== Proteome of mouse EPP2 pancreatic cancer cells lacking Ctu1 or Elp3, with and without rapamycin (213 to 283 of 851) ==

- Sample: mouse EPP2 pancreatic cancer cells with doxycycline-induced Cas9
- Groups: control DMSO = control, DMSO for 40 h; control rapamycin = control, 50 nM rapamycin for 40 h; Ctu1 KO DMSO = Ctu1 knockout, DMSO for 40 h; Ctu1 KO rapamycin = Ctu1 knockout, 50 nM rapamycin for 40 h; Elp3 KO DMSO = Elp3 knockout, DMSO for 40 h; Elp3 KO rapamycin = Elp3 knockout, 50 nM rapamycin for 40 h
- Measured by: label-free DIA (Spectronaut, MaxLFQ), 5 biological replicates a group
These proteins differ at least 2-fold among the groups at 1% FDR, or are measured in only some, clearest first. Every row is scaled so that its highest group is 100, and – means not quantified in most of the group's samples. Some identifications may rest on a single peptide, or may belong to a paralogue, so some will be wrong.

Dihydropyrimidinase-related protein 3 (Dpysl3): control DMSO = 42, control rapamycin = 63, Ctu1 KO DMSO = 59, Ctu1 KO rapamycin = 100, Elp3 KO DMSO = 66, Elp3 KO rapamycin = 97; Kinetochore protein NDC80 homolog (Ndc80): control DMSO = 100, control rapamycin = 83, Ctu1 KO DMSO = 74, Ctu1 KO rapamycin = 42, Elp3 KO DMSO = 63, Elp3 KO rapamycin = 37; Phosphoenolpyruvate carboxykinase [GTP], mitochondrial (Pck2): control DMSO = 34, control rapamycin = 32, Ctu1 KO DMSO = 71, Ctu1 KO rapamycin = 100, Elp3 KO DMSO = 95, Elp3 KO rapamycin = 87; Nuclear autoantigenic sperm protein (Nasp): control DMSO = 100, control rapamycin = 80, Ctu1 KO DMSO = 77, Ctu1 KO rapamycin = 44, Elp3 KO DMSO = 71, Elp3 KO rapamycin = 42; Squalene monooxygenase (Sqle): control DMSO = 100, control rapamycin = 92, Ctu1 KO DMSO = 86, Ctu1 KO rapamycin = 44, Elp3 KO DMSO = 67, Elp3 KO rapamycin = 39; Lipoma-preferred partner homolog (Lpp): control DMSO = 34, control rapamycin = 53, Ctu1 KO DMSO = 53, Ctu1 KO rapamycin = 100, Elp3 KO DMSO = 48, Elp3 KO rapamycin = 83; Borealin (Cdca8): control DMSO = 100, control rapamycin = 68, Ctu1 KO DMSO = 79, Ctu1 KO rapamycin = 45, Elp3 KO DMSO = 70, Elp3 KO rapamycin = 43; Arf-GAP with SH3 domain, ANK repeat and PH domain-containing protein 2 (Asap2): control DMSO = 48, control rapamycin = 65, Ctu1 KO DMSO = 52, Ctu1 KO rapamycin = 89, Elp3 KO DMSO = 61, Elp3 KO rapamycin = 100; Urokinase-type plasminogen activator (Plau): control DMSO = 37, control rapamycin = 81, Ctu1 KO DMSO = 48, Ctu1 KO rapamycin = 88, Elp3 KO DMSO = 61, Elp3 KO rapamycin = 100; Phosphofurin acidic cluster sorting protein 2 (Pacs2): control DMSO = 40, control rapamycin = 70, Ctu1 KO DMSO = 52, Ctu1 KO rapamycin = 93, Elp3 KO DMSO = 57, Elp3 KO rapamycin = 100; Extended synaptotagmin-1 (Esyt1): control DMSO = 45, control rapamycin = 44, Ctu1 KO DMSO = 63, Ctu1 KO rapamycin = 87, Elp3 KO DMSO = 79, Elp3 KO rapamycin = 100; Uridine phosphorylase 1 (Upp1): control DMSO = 32, control rapamycin = 45, Ctu1 KO DMSO = 45, Ctu1 KO rapamycin = 96, Elp3 KO DMSO = 49, Elp3 KO rapamycin = 100; Carbonic anhydrase 13 (Ca13): control DMSO = 33, control rapamycin = 23, Ctu1 KO DMSO = 53, Ctu1 KO rapamycin = 93, Elp3 KO DMSO = 60, Elp3 KO rapamycin = 100.
Ribosyldihydronicotinamide dehydrogenase [quinone] (Nqo2): control DMSO = 41, control rapamycin = 56, Ctu1 KO DMSO = 58, Ctu1 KO rapamycin = 100, Elp3 KO DMSO = 70, Elp3 KO rapamycin = 99; Cell division cycle-associated protein 2 (Cdca2): control DMSO = 100, control rapamycin = 92, Ctu1 KO DMSO = 81, Ctu1 KO rapamycin = 43, Elp3 KO DMSO = 67, Elp3 KO rapamycin = 41; Cysteine and glycine-rich protein 1 (Csrp1): control DMSO = 42, control rapamycin = 64, Ctu1 KO DMSO = 55, Ctu1 KO rapamycin = 96, Elp3 KO DMSO = 62, Elp3 KO rapamycin = 100; Serine/arginine-rich splicing factor 9 (Srsf9): control DMSO = 100, control rapamycin = 79, Ctu1 KO DMSO = 71, Ctu1 KO rapamycin = 42, Elp3 KO DMSO = 61, Elp3 KO rapamycin = 44; Protocadherin alpha 12 (Pcdha12): control DMSO = 43, control rapamycin = 63, Ctu1 KO DMSO = 61, Ctu1 KO rapamycin = 100, Elp3 KO DMSO = 57, Elp3 KO rapamycin = 93; Jupiter microtubule associated homolog 1 (Jpt1): control DMSO = 100, control rapamycin = 68, Ctu1 KO DMSO = 67, Ctu1 KO rapamycin = 48, Elp3 KO DMSO = 51, Elp3 KO rapamycin = 28; DNA-directed RNA polymerase, mitochondrial (Polrmt): control DMSO = 90, control rapamycin = 66, Ctu1 KO DMSO = 100, Ctu1 KO rapamycin = 51, Elp3 KO DMSO = 96, Elp3 KO rapamycin = 45; Collagen triple helix repeat-containing protein 1 (Cthrc1): control DMSO = 27, control rapamycin = 64, Ctu1 KO DMSO = 69, Ctu1 KO rapamycin = 100, Elp3 KO DMSO = 56, Elp3 KO rapamycin = 92; Anthrax toxin receptor 2 (Antxr2): control DMSO = 29, control rapamycin = 39, Ctu1 KO DMSO = 45, Ctu1 KO rapamycin = 73, Elp3 KO DMSO = 73, Elp3 KO rapamycin = 100; Transmembrane protein 230 (Tmem230): control DMSO = 40, control rapamycin = 53, Ctu1 KO DMSO = 51, Ctu1 KO rapamycin = 84, Elp3 KO DMSO = 49, Elp3 KO rapamycin = 100; Abasic site processing protein HMCES (Hmces): control DMSO = 100, control rapamycin = 79, Ctu1 KO DMSO = 89, Ctu1 KO rapamycin = 54, Elp3 KO DMSO = 80, Elp3 KO rapamycin = 45; Serine/arginine-rich splicing factor 10 (Srsf10): control DMSO = 100, control rapamycin = 77, Ctu1 KO DMSO = 77, Ctu1 KO rapamycin = 39, Elp3 KO DMSO = 67, Elp3 KO rapamycin = 41; E3 ubiquitin-protein ligase Midline-1 (Mid1): control DMSO = 41, control rapamycin = 66, Ctu1 KO DMSO = 58, Ctu1 KO rapamycin = 100, Elp3 KO DMSO = 60, Elp3 KO rapamycin = 87.
Caldesmon 1 (Cald1): control DMSO = 45, control rapamycin = 67, Ctu1 KO DMSO = 62, Ctu1 KO rapamycin = 100, Elp3 KO DMSO = 58, Elp3 KO rapamycin = 93; Fanconi anemia group D2 protein homolog (Fancd2): control DMSO = 100, control rapamycin = 82, Ctu1 KO DMSO = 77, Ctu1 KO rapamycin = 44, Elp3 KO DMSO = 76, Elp3 KO rapamycin = 44; Aurora kinase A (Aurka): control DMSO = 100, control rapamycin = 78, Ctu1 KO DMSO = 79, Ctu1 KO rapamycin = 48, Elp3 KO DMSO = 76, Elp3 KO rapamycin = 44; Sodium/potassium-transporting ATPase subunit beta-1 (Atp1b1): control DMSO = 63, control rapamycin = 28, Ctu1 KO DMSO = 81, Ctu1 KO rapamycin = 57, Elp3 KO DMSO = 100, Elp3 KO rapamycin = 64; Extended synaptotagmin-2 (Esyt2): control DMSO = 43, control rapamycin = 58, Ctu1 KO DMSO = 55, Ctu1 KO rapamycin = 95, Elp3 KO DMSO = 71, Elp3 KO rapamycin = 100; Heat shock protein 105 kDa (Hsph1): control DMSO = 100, control rapamycin = 68, Ctu1 KO DMSO = 79, Ctu1 KO rapamycin = 48, Elp3 KO DMSO = 75, Elp3 KO rapamycin = 47; CD166 antigen (Alcam): control DMSO = 33, control rapamycin = 62, Ctu1 KO DMSO = 51, Ctu1 KO rapamycin = 79, Elp3 KO DMSO = 54, Elp3 KO rapamycin = 100; Triokinase/FMN cyclase (Tkfc): control DMSO = 50, control rapamycin = 82, Ctu1 KO DMSO = 62, Ctu1 KO rapamycin = 100, Elp3 KO DMSO = 65, Elp3 KO rapamycin = 96; Galectin-3 (Lgals3): control DMSO = 46, control rapamycin = 45, Ctu1 KO DMSO = 63, Ctu1 KO rapamycin = 100, Elp3 KO DMSO = 70, Elp3 KO rapamycin = 95; Vesicle transport protein GOT1B (Golt1b): control DMSO = 42, control rapamycin = 55, Ctu1 KO DMSO = 53, Ctu1 KO rapamycin = 87, Elp3 KO DMSO = 64, Elp3 KO rapamycin = 100; Histone deacetylase complex subunit SAP18 (Sap18): control DMSO = 100, control rapamycin = 81, Ctu1 KO DMSO = 82, Ctu1 KO rapamycin = 39, Elp3 KO DMSO = 71, Elp3 KO rapamycin = 41; Proline-rich protein 11 (Prr11): control DMSO = 100, control rapamycin = 54, Ctu1 KO DMSO = 62, Ctu1 KO rapamycin = 37, Elp3 KO DMSO = 66, Elp3 KO rapamycin = 31; Chromobox protein homolog 2 (Cbx2): control DMSO = 100, control rapamycin = 87, Ctu1 KO DMSO = 81, Ctu1 KO rapamycin = 49, Elp3 KO DMSO = 74, Elp3 KO rapamycin = 51.
Methylmalonate-semialdehyde/malonate-semialdehyde dehydrogenase [acylating], mitochondrial (Aldh6a1): control DMSO = 34, control rapamycin = 54, Ctu1 KO DMSO = 40, Ctu1 KO rapamycin = 98, Elp3 KO DMSO = 38, Elp3 KO rapamycin = 100; Metalloproteinase inhibitor 2 (Timp2): control DMSO = 32, control rapamycin = 43, Ctu1 KO DMSO = 43, Ctu1 KO rapamycin = 84, Elp3 KO DMSO = 42, Elp3 KO rapamycin = 100; Integrin beta-7 (Itgb7): control DMSO = 40, control rapamycin = 41, Ctu1 KO DMSO = 57, Ctu1 KO rapamycin = 97, Elp3 KO DMSO = 78, Elp3 KO rapamycin = 100; StAR-related lipid transfer protein 4 (Stard4): control DMSO = 100, control rapamycin = 83, Ctu1 KO DMSO = 77, Ctu1 KO rapamycin = 36, Elp3 KO DMSO = 62, Elp3 KO rapamycin = 29; Outer kinetochore KNL1 complex subunit KNL1 (Knl1): control DMSO = 100, control rapamycin = 77, Ctu1 KO DMSO = 79, Ctu1 KO rapamycin = 49, Elp3 KO DMSO = 72, Elp3 KO rapamycin = 47; SHC SH2 domain-binding protein 1 (Shcbp1): control DMSO = 100, control rapamycin = 72, Ctu1 KO DMSO = 88, Ctu1 KO rapamycin = 47, Elp3 KO DMSO = 88, Elp3 KO rapamycin = 47; Argininosuccinate synthase (Ass1): control DMSO = 38, control rapamycin = 52, Ctu1 KO DMSO = 48, Ctu1 KO rapamycin = 72, Elp3 KO DMSO = 73, Elp3 KO rapamycin = 100; Protein-glutamine gamma-glutamyltransferase 2 (Tgm2): control DMSO = 42, control rapamycin = 51, Ctu1 KO DMSO = 54, Ctu1 KO rapamycin = 90, Elp3 KO DMSO = 58, Elp3 KO rapamycin = 100; Rho guanine nucleotide exchange factor 10 (Arhgef10): control DMSO = 35, control rapamycin = 51, Ctu1 KO DMSO = 47, Ctu1 KO rapamycin = 100, Elp3 KO DMSO = 29, Elp3 KO rapamycin = 69; ERBB receptor feedback inhibitor 1 (Errfi1): control DMSO = 39, control rapamycin = 74, Ctu1 KO DMSO = 63, Ctu1 KO rapamycin = 100, Elp3 KO DMSO = 64, Elp3 KO rapamycin = 86; Histone deacetylase complex subunit SAP30 (Sap30): control DMSO = 100, control rapamycin = 72, Ctu1 KO DMSO = 81, Ctu1 KO rapamycin = 45, Elp3 KO DMSO = 80, Elp3 KO rapamycin = 41; Cysteine--tRNA ligase, cytoplasmic (Cars1): control DMSO = 62, control rapamycin = 49, Ctu1 KO DMSO = 75, Ctu1 KO rapamycin = 91, Elp3 KO DMSO = 97, Elp3 KO rapamycin = 100; Lon protease homolog, mitochondrial (Lonp1): control DMSO = 55, control rapamycin = 44, Ctu1 KO DMSO = 72, Ctu1 KO rapamycin = 87, Elp3 KO DMSO = 93, Elp3 KO rapamycin = 100.
Zinc finger CCCH domain-containing protein 14 (Zc3h14): control DMSO = 100, control rapamycin = 82, Ctu1 KO DMSO = 77, Ctu1 KO rapamycin = 53, Elp3 KO DMSO = 67, Elp3 KO rapamycin = 49; Normal mucosa of esophagus-specific gene 1 protein (Nmes1): control DMSO = 21, control rapamycin = 42, Ctu1 KO DMSO = 23, Ctu1 KO rapamycin = 100, Elp3 KO DMSO = 28, Elp3 KO rapamycin = 58; Centromere-associated protein E (Cenpe): control DMSO = 100, control rapamycin = 75, Ctu1 KO DMSO = 84, Ctu1 KO rapamycin = 48, Elp3 KO DMSO = 79, Elp3 KO rapamycin = 45; Polycomb protein Suz12 (Suz12): control DMSO = 100, control rapamycin = 83, Ctu1 KO DMSO = 85, Ctu1 KO rapamycin = 52, Elp3 KO DMSO = 75, Elp3 KO rapamycin = 49; Testis-expressed protein 30 (Tex30): control DMSO = 100, control rapamycin = 91, Ctu1 KO DMSO = 87, Ctu1 KO rapamycin = 47, Elp3 KO DMSO = 82, Elp3 KO rapamycin = 53; Heterogeneous nuclear ribonucleoproteins C1/C2 (Hnrnpc): control DMSO = 100, control rapamycin = 72, Ctu1 KO DMSO = 75, Ctu1 KO rapamycin = 41, Elp3 KO DMSO = 72, Elp3 KO rapamycin = 43; Glutathione S-transferase LANCL1 (Lancl1): control DMSO = 43, control rapamycin = 70, Ctu1 KO DMSO = 57, Ctu1 KO rapamycin = 100, Elp3 KO DMSO = 65, Elp3 KO rapamycin = 96; U3 small nucleolar RNA-associated protein 6 homolog (Utp6): control DMSO = 100, control rapamycin = 73, Ctu1 KO DMSO = 83, Ctu1 KO rapamycin = 54, Elp3 KO DMSO = 71, Elp3 KO rapamycin = 42; Calumenin (Calu): control DMSO = 38, control rapamycin = 68, Ctu1 KO DMSO = 64, Ctu1 KO rapamycin = 100, Elp3 KO DMSO = 78, Elp3 KO rapamycin = 99; Kinesin-like protein KIF20B (Kif20b): control DMSO = 100, control rapamycin = 90, Ctu1 KO DMSO = 89, Ctu1 KO rapamycin = 44, Elp3 KO DMSO = 81, Elp3 KO rapamycin = 43; Bifunctional methylenetetrahydrofolate dehydrogenase/cyclohydrolase, mitochondrial (Mthfd2): control DMSO = 73, control rapamycin = 44, Ctu1 KO DMSO = 89, Ctu1 KO rapamycin = 75, Elp3 KO DMSO = 100, Elp3 KO rapamycin = 75; Plectin (Plec): control DMSO = 40, control rapamycin = 47, Ctu1 KO DMSO = 61, Ctu1 KO rapamycin = 96, Elp3 KO DMSO = 77, Elp3 KO rapamycin = 100; Dynamin-1 (Dnm1): control DMSO = 36, control rapamycin = 55, Ctu1 KO DMSO = 54, Ctu1 KO rapamycin = 100, Elp3 KO DMSO = 52, Elp3 KO rapamycin = 90.
GrpE protein homolog 2, mitochondrial (Grpel2): control DMSO = 100, control rapamycin = 80, Ctu1 KO DMSO = 75, Ctu1 KO rapamycin = 47, Elp3 KO DMSO = 53, Elp3 KO rapamycin = 41; Serine--tRNA ligase, cytoplasmic (Sars1): control DMSO = 58, control rapamycin = 49, Ctu1 KO DMSO = 73, Ctu1 KO rapamycin = 85, Elp3 KO DMSO = 99, Elp3 KO rapamycin = 100; Major vault protein (Mvp): control DMSO = 41, control rapamycin = 54, Ctu1 KO DMSO = 48, Ctu1 KO rapamycin = 97, Elp3 KO DMSO = 51, Elp3 KO rapamycin = 100; Transmembrane protein with metallophosphoesterase domain (Tmppe): control DMSO = 40, control rapamycin = 39, Ctu1 KO DMSO = 52, Ctu1 KO rapamycin = 81, Elp3 KO DMSO = 59, Elp3 KO rapamycin = 100; SH3 domain-containing kinase-binding protein 1 (Sh3kbp1): control DMSO = 44, control rapamycin = 60, Ctu1 KO DMSO = 56, Ctu1 KO rapamycin = 97, Elp3 KO DMSO = 67, Elp3 KO rapamycin = 100; Plasma membrane calcium-transporting ATPase 1 (Atp2b1): control DMSO = 48, control rapamycin = 52, Ctu1 KO DMSO = 60, Ctu1 KO rapamycin = 79, Elp3 KO DMSO = 76, Elp3 KO rapamycin = 100.